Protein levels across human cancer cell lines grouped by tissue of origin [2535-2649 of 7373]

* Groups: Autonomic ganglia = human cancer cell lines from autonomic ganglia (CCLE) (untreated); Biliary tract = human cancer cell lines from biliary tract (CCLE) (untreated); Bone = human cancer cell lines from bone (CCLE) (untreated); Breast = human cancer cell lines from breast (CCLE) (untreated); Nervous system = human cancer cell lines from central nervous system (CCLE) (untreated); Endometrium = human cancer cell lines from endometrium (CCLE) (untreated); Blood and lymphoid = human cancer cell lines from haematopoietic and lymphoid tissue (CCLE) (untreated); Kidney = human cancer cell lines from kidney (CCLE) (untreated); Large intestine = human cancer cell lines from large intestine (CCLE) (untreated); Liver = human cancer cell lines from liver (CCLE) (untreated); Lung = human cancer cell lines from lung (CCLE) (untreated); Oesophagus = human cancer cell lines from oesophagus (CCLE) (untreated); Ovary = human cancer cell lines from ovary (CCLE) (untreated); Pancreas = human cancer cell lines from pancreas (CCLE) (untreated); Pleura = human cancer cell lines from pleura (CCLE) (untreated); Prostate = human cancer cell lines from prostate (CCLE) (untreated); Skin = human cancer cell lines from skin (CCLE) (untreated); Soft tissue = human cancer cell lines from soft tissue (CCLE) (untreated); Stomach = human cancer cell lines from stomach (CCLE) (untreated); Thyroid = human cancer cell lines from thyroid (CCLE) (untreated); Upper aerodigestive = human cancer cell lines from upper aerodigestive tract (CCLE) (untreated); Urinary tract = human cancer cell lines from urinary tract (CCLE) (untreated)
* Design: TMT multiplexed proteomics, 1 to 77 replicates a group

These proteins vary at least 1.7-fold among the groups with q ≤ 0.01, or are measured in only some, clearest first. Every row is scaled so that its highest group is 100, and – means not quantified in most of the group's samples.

gene,protein,Autonomic ganglia,Biliary tract,Bone,Breast,Nervous system,Endometrium,Blood and lymphoid,Kidney,Large intestine,Liver,Lung,Oesophagus,Ovary,Pancreas,Pleura,Prostate,Skin,Soft tissue,Stomach,Thyroid,Upper aerodigestive,Urinary tract
PCDHB8,Protocadherin beta-8,79,32,67,37,100,67,20,57,28,58,55,34,45,32,72,74,42,83,56,71,40,36
PAWR,PRKC apoptosis WT1 regulator protein,20,84,48,58,45,40,42,100,42,54,53,60,58,39,95,89,26,32,43,46,48,65
HDAC10,Polyamine deacetylase HDAC10,–,49,33,–,–,37,100,–,–,–,–,48,–,–,–,–,–,19,–,–,–,–
NUMBL,Numb-like protein,78,32,83,51,81,76,31,64,36,41,60,56,57,40,82,41,56,100,36,58,37,51
PHLDA3,Pleckstrin homology-like domain family A member 3,20,–,23,47,45,41,15,93,25,27,35,96,47,25,63,61,57,32,54,23,100,93
GEMIN7,Gem-associated protein 7,100,49,44,62,50,75,96,61,59,67,68,61,51,52,57,61,64,54,57,33,48,62
PGP,Glycerol-3-phosphate phosphatase,68,24,40,63,45,64,100,58,63,59,59,49,56,45,49,56,59,55,49,40,31,50
RPAP3,RNA polymerase II-associated protein 3,57,43,71,61,57,62,100,61,65,58,69,69,60,56,58,63,62,71,71,49,44,52
C1orf226,Uncharacterized protein C1orf226,16,100,35,62,54,99,22,38,68,47,35,44,45,53,32,54,42,28,55,38,48,64
TNFRSF21,Tumor necrosis factor receptor superfamily member 21,41,52,18,25,28,28,15,24,36,52,24,39,31,100,23,33,25,17,50,53,40,60
TK2,"Thymidine kinase 2, mitochondrial",–,74,31,43,65,36,21,47,36,35,53,44,49,72,99,45,50,30,41,100,44,40
LOX,Protein-lysine 6-oxidase,7,6,10,9,31,7,7,21,6,12,10,9,13,8,100,7,8,12,7,93,11,16
ZBTB7B,Zinc finger and BTB domain-containing protein 7B,100,90,38,60,31,41,43,29,65,48,47,79,50,53,23,96,32,28,73,19,72,55
C2orf72,Uncharacterized protein C2orf72,–,–,–,13,–,–,–,14,19,59,–,–,–,–,16,17,13,–,100,–,10,–
PABIR1,PPP2R1A-PPP2R2A-interacting phosphatase regulator 1,35,–,55,37,30,32,100,43,63,36,43,40,36,40,32,48,46,32,42,23,40,45
ZNF24,Zinc finger protein 24,82,51,56,48,38,40,72,29,46,47,45,44,46,42,30,100,62,54,38,32,49,51
PROX1,Prospero homeobox protein 1,100,–,9,7,11,9,7,13,12,29,8,6,7,8,8,10,7,11,7,15,8,8
HOXB9,Homeobox protein Hox-B9,11,–,27,10,39,28,25,20,71,31,21,20,29,40,74,17,30,100,20,8,18,44
SNRPC,U1 small nuclear ribonucleoprotein C,59,–,100,57,40,65,86,39,54,60,59,65,59,63,34,62,46,58,49,30,62,62
PEG10,Retrotransposon-derived protein PEG10,100,36,59,44,93,34,25,46,20,93,57,31,51,71,35,67,45,85,17,20,23,56
POLR2I,DNA-directed RNA polymerase II subunit RPB9,41,30,55,48,32,51,100,38,47,43,51,43,53,45,31,52,41,44,43,23,48,56
TWSG1,Twisted gastrulation protein homolog 1,45,27,92,45,56,100,28,38,33,23,41,59,64,53,71,60,42,87,33,35,54,75
ARRDC1,Arrestin domain-containing protein 1,41,55,30,79,44,74,58,59,100,58,56,69,71,86,74,87,44,38,83,57,67,62
TATDN3,Deoxyribonuclease TATDN3,66,61,53,51,34,60,100,58,55,42,62,42,41,52,46,55,62,56,54,42,47,35
FOXJ3,Forkhead box protein J3,50,22,43,59,44,50,100,44,68,44,55,61,48,48,42,69,53,44,60,37,33,56
AIFM2,Ferroptosis suppressor protein 1,75,87,25,45,71,44,30,50,100,74,72,52,47,65,95,27,68,27,80,30,48,82
EHHADH,Peroxisomal bifunctional enzyme,48,45,43,51,42,30,30,100,83,84,54,60,67,74,95,22,59,59,63,72,93,44
FAM53B,Protein FAM53B,33,–,20,–,–,29,100,–,–,–,–,–,–,–,17,–,–,23,–,20,–,–
BCL2L13,Bcl-2-like protein 13,85,83,62,56,74,57,39,77,48,59,63,91,57,69,67,63,98,81,42,49,100,63
C11orf52,Uncharacterized protein C11orf52,–,–,–,89,–,–,–,–,46,–,33,48,–,39,–,37,–,–,100,–,73,–
SEC61A1,Protein transport protein Sec61 subunit alpha isoform 1,51,47,51,48,70,52,32,57,43,54,48,47,62,49,49,41,56,64,51,100,65,58
FRMD5,FERM domain-containing protein 5,–,100,21,26,–,20,–,31,44,20,35,43,36,37,48,24,60,–,52,60,38,34
TP53RK,EKC/KEOPS complex subunit TP53RK,33,62,44,61,44,42,89,50,51,50,56,33,45,49,32,38,55,48,62,100,36,43
SGPP1,Sphingosine-1-phosphate phosphatase 1,41,100,44,59,73,72,32,59,48,57,64,70,71,77,78,72,50,57,61,65,94,53
IGF2R,Cation-independent mannose-6-phosphate receptor,41,43,66,33,100,64,27,48,35,64,41,39,35,39,43,44,56,68,43,35,47,48
DNAJA4,DnaJ homolog subfamily A member 4,88,–,27,42,14,11,19,19,100,16,28,31,20,61,16,52,20,13,85,13,49,43
ALDH18A1,Delta-1-pyrroline-5-carboxylate synthase,50,87,59,55,70,100,37,81,66,79,57,52,68,54,55,57,53,77,53,66,67,47
ABCB6,ATP-binding cassette sub-family B member 6,41,100,40,34,79,39,21,36,31,60,39,42,41,30,24,58,54,30,30,18,30,21
DOCK6,Dedicator of cytokinesis protein 6,45,72,48,45,48,48,33,44,77,47,48,59,60,72,64,44,44,67,76,100,63,45
AP2B1,AP-2 complex subunit beta,49,100,49,64,84,62,41,79,50,56,58,56,52,65,74,55,55,70,56,98,56,58
SNX3,Sorting nexin-3,63,32,44,58,70,51,100,76,61,52,49,43,42,58,72,59,74,58,68,47,49,53
CD2AP,CD2-associated protein,32,51,32,63,38,47,100,98,88,51,56,55,58,74,33,95,47,25,64,46,43,50
FUCA2,Plasma alpha-L-fucosidase,22,100,26,29,49,48,16,27,53,29,31,31,31,33,36,31,31,27,42,34,26,29
SLC4A4,Electrogenic sodium bicarbonate cotransporter 1,–,–,13,–,–,8,–,61,–,–,–,–,–,–,19,100,6,–,–,11,9,–
RBM12,RNA-binding protein 12,59,44,63,57,47,57,100,54,63,63,63,60,71,61,60,64,62,59,65,44,53,62
YAF2,YY1-associated factor 2,35,22,43,48,39,54,100,53,53,47,60,50,57,49,47,40,42,39,49,21,54,–
JUN,Transcription factor Jun,33,18,30,25,32,22,17,53,25,24,30,46,37,19,100,30,13,22,57,51,30,69
PCBD2,Pterin-4-alpha-carbinolamine dehydratase 2,70,42,50,52,40,50,67,73,87,66,65,55,78,86,42,100,38,39,63,44,48,39
FLRT3,Leucine-rich repeat transmembrane protein FLRT3,32,41,13,15,17,49,9,19,10,100,14,14,28,34,23,–,32,13,9,24,39,11
YRDC,Threonylcarbamoyl-AMP synthase,100,38,60,50,39,55,92,42,54,45,57,44,50,47,41,64,66,45,56,32,58,45
ANO10,Anoctamin-10,–,65,33,50,84,38,28,48,31,53,43,38,47,33,64,36,44,45,37,100,40,40
SPTLC2,Serine palmitoyltransferase 2,30,100,33,50,36,46,26,47,53,28,38,41,49,47,62,38,31,40,50,42,68,41
TPX2,Targeting protein for Xklp2,53,35,100,51,35,65,85,32,52,52,54,76,57,56,18,37,40,43,49,22,55,65
PRRC2A,Protein PRRC2A,76,46,99,69,51,61,100,54,67,67,67,80,69,74,40,83,67,64,66,43,70,67
MPZL2,Myelin protein zero-like protein 2,25,30,23,42,16,36,22,24,46,60,26,49,54,70,15,64,19,17,57,48,100,58
CDKN1B,Cyclin-dependent kinase inhibitor 1B,44,30,28,59,25,37,89,41,47,39,49,30,42,33,34,100,33,22,41,27,28,39
RNF214,RING finger protein 214,52,30,60,60,46,54,100,56,58,56,58,44,54,56,63,60,59,61,60,52,36,60
PADI2,Protein-arginine deiminase type-2,15,17,30,100,19,19,19,16,27,19,16,21,16,16,16,18,14,17,18,–,11,18
SLC26A11,Sodium-independent sulfate anion transporter,–,94,17,–,–,48,–,64,–,–,40,–,–,–,100,–,–,–,–,–,–,–
IGF2BP3,Insulin-like growth factor 2 mRNA-binding protein 3,100,35,39,12,28,35,34,32,26,44,43,42,41,56,29,7,33,44,24,16,35,27
OCC1,Overexpressed in colon carcinoma 1 protein,36,63,14,21,29,37,17,100,15,25,–,27,28,21,49,28,14,9,26,34,22,22
DMXL1,DmX-like protein 1,30,87,65,84,76,54,89,97,66,58,72,56,67,56,69,84,93,58,73,100,61,59
UNC93B1,Protein unc-93 homolog B1,26,47,13,52,40,34,32,100,56,36,36,63,38,80,41,28,30,34,52,29,66,37
ADSS2,Adenylosuccinate synthetase isozyme 2,65,84,41,63,48,43,100,57,51,47,48,59,43,44,50,43,71,38,47,58,46,40
CRAT,Carnitine O-acetyltransferase,56,80,45,68,97,48,29,63,68,75,59,22,33,62,86,97,46,83,58,100,27,43
RSRC2,Arginine/serine-rich coiled-coil protein 2,81,34,67,73,48,88,100,69,87,66,70,73,71,68,55,99,66,73,79,34,69,74
FAF2,FAS-associated factor 2,83,84,73,84,100,88,47,85,65,74,86,89,92,90,78,92,73,96,75,75,98,82
TST,Thiosulfate sulfurtransferase,26,50,29,36,34,47,34,43,72,100,40,33,45,54,33,59,29,25,45,29,45,36
LNPEP,Leucyl-cystinyl aminopeptidase,24,100,23,47,51,51,37,76,45,40,44,37,42,59,60,42,39,44,45,53,61,49
CDKN1A,Cyclin-dependent kinase inhibitor 1,8,24,20,12,11,21,12,26,16,15,13,13,10,19,100,24,46,27,20,6,36,21
APBB2,Amyloid beta precursor protein binding family B member 2,45,35,32,44,57,44,23,50,54,40,48,47,44,43,100,42,33,63,45,64,38,47
LY6D,Lymphocyte antigen 6D,–,–,4,7,–,–,–,8,6,8,5,11,7,30,–,–,–,5,9,–,100,14
MOCS1,Molybdenum cofactor biosynthesis protein 1,96,14,49,34,57,57,11,25,–,40,34,18,76,16,53,100,34,47,19,63,25,35
BST2,Bone marrow stromal antigen 2,13,40,13,59,22,31,39,42,20,19,23,48,66,40,7,12,25,22,40,21,48,100
SEMA3C,Semaphorin-3C,43,51,46,74,97,42,25,76,30,29,57,49,61,59,43,61,51,33,45,100,86,64
AKAP5,A-kinase anchor protein 5,32,5,61,21,31,25,18,23,32,43,27,10,24,26,16,100,–,18,16,11,11,–
EFL1,Elongation factor-like GTPase 1,56,41,54,59,52,45,89,57,76,47,56,45,46,50,71,53,56,48,69,100,43,56
CPPED1,Serine/threonine-protein phosphatase CPPED1,17,54,14,44,25,24,52,100,40,44,29,19,23,30,54,23,40,48,47,93,13,21
PPIP5K1,Inositol hexakisphosphate and diphosphoinositol-pentakisphosphate kinase 1,52,61,35,75,59,54,100,85,71,62,64,45,62,62,89,54,71,57,69,73,42,65
STX3,Syntaxin-3,66,–,26,59,55,100,30,75,95,53,43,50,56,61,72,80,95,33,87,44,71,58
PALM,Paralemmin-1,89,14,100,34,15,76,19,20,17,47,29,60,61,25,47,51,19,84,13,13,16,36
RALA,Ras-related protein Ral-A,56,100,44,45,59,44,30,50,53,45,38,53,41,45,31,29,39,42,63,46,50,43
BMPR1A,Bone morphogenetic protein receptor type-1A,–,74,59,–,83,87,29,69,56,58,–,–,79,–,100,77,60,100,–,38,–,90
CEP170,Centrosomal protein of 170 kDa,100,82,54,40,48,42,82,59,30,47,52,35,40,58,74,52,86,50,41,57,34,67
ZNF830,Zinc finger protein 830,100,51,54,50,36,60,91,44,57,49,51,56,37,50,29,75,38,49,54,28,50,58
MPV17,Mitochondrial inner membrane protein Mpv17,52,–,35,39,72,24,42,–,33,41,46,32,37,53,100,41,70,37,23,47,47,40
WDR89,WD repeat-containing protein 89,66,100,99,48,34,54,63,33,58,54,54,56,49,54,34,62,38,36,51,45,68,60
FAM89B,Leucine repeat adapter protein 25,–,35,88,49,75,50,28,53,51,47,44,39,49,55,17,100,30,39,42,18,48,54
DAPK3,Death-associated protein kinase 3,31,67,31,47,69,41,31,55,41,55,45,42,62,43,77,26,41,63,52,100,63,51
TLCD4,TLC domain-containing protein 4,33,100,15,44,49,76,15,83,28,54,39,79,42,52,34,–,44,33,45,–,36,52
BAG4,BAG family molecular chaperone regulator 4,77,20,87,55,42,72,100,34,53,62,62,78,66,55,31,68,55,78,66,29,53,58
AP1S2,AP-1 complex subunit sigma-2,–,27,34,32,71,40,42,40,27,28,33,25,31,30,100,32,73,35,34,94,23,25
INPP5B,"Type II inositol 1,4,5-trisphosphate 5-phosphatase",43,52,49,51,46,49,100,46,53,47,45,42,45,43,73,64,50,56,58,56,43,53
SH3GLB1,Endophilin-B1,67,23,58,54,53,43,100,72,52,41,48,36,43,50,68,33,51,63,55,64,45,62
ASRGL1,Isoaspartyl peptidase/L-asparaginase,27,33,34,23,24,79,34,20,38,52,42,17,52,19,13,100,25,31,38,23,13,31
PDLIM5,PDZ and LIM domain protein 5,65,28,50,40,34,26,22,57,37,43,31,33,30,34,81,54,28,21,40,100,29,49
CDS2,Phosphatidate cytidylyltransferase 2,48,89,66,57,90,60,33,64,47,66,53,49,55,58,76,53,71,84,55,100,75,65
CEBPA,CCAAT/enhancer-binding protein alpha,11,–,9,15,9,11,23,9,17,100,10,–,10,–,12,–,7,14,15,–,19,11
NAT1,Arylamine N-acetyltransferase 1,46,33,45,58,39,36,82,54,62,35,39,51,61,47,81,65,51,29,100,36,39,43
TMPRSS4,Transmembrane protease serine 4,13,18,–,16,13,21,12,13,52,11,12,54,–,100,7,–,–,10,27,15,–,18
TMED1,Transmembrane emp24 domain-containing protein 1,83,83,76,90,100,77,47,38,61,78,80,71,79,81,61,82,64,91,84,78,83,70
MECOM,Histone-lysine N-methyltransferase MECOM,16,21,25,29,33,63,21,28,42,27,28,57,100,49,33,30,17,18,31,25,82,32
TCEA3,Transcription elongation factor A protein 3,96,100,18,18,10,10,11,12,32,42,21,11,18,17,29,68,13,12,16,33,25,14
TMEM87A,Transmembrane protein 87A,34,52,63,86,100,74,40,76,64,62,66,65,72,74,44,76,69,82,76,89,96,72
SLC1A3,Excitatory amino acid transporter 1,9,17,100,26,69,13,25,16,21,34,28,56,33,18,31,17,56,18,45,19,41,58
HLA-E,"HLA class I histocompatibility antigen, alpha chain E",16,88,36,39,35,21,47,49,36,29,32,51,37,52,32,24,31,30,47,33,100,48
INPP5A,Inositol polyphosphate-5-phosphatase A,43,100,54,59,61,63,33,49,55,70,50,69,67,70,73,52,51,71,67,65,83,48
PLPP3,Phospholipid phosphatase 3,33,–,47,39,56,53,13,25,29,50,45,56,75,33,39,68,52,22,41,100,37,42
IFIT1,Antiviral innate immune response effector IFIT1,24,32,17,28,37,20,20,39,20,21,18,24,27,47,83,31,35,20,19,56,100,66
FASTKD2,"FAST kinase domain-containing protein 2, mitochondrial",45,100,33,35,44,54,29,43,43,54,47,53,52,49,63,37,46,61,40,41,50,41
LMO7,LIM domain only protein 7,42,86,62,50,50,53,26,51,84,84,59,100,60,89,65,47,37,35,67,66,56,63
ERMP1,Endoplasmic reticulum metallopeptidase 1,20,100,35,93,45,68,33,66,64,55,46,79,71,64,39,42,39,29,57,72,87,77
TSPAN9,Tetraspanin-9,–,100,50,48,78,48,14,56,28,52,36,38,43,40,79,33,36,57,25,99,59,51
TACO1,Translational activator of cytochrome c oxidase 1,100,77,78,51,54,65,35,44,43,60,58,56,54,57,53,74,63,57,48,40,71,46
PRAME,,59,–,21,17,–,–,–,17,11,11,26,–,–,–,20,–,100,27,–,–,–,–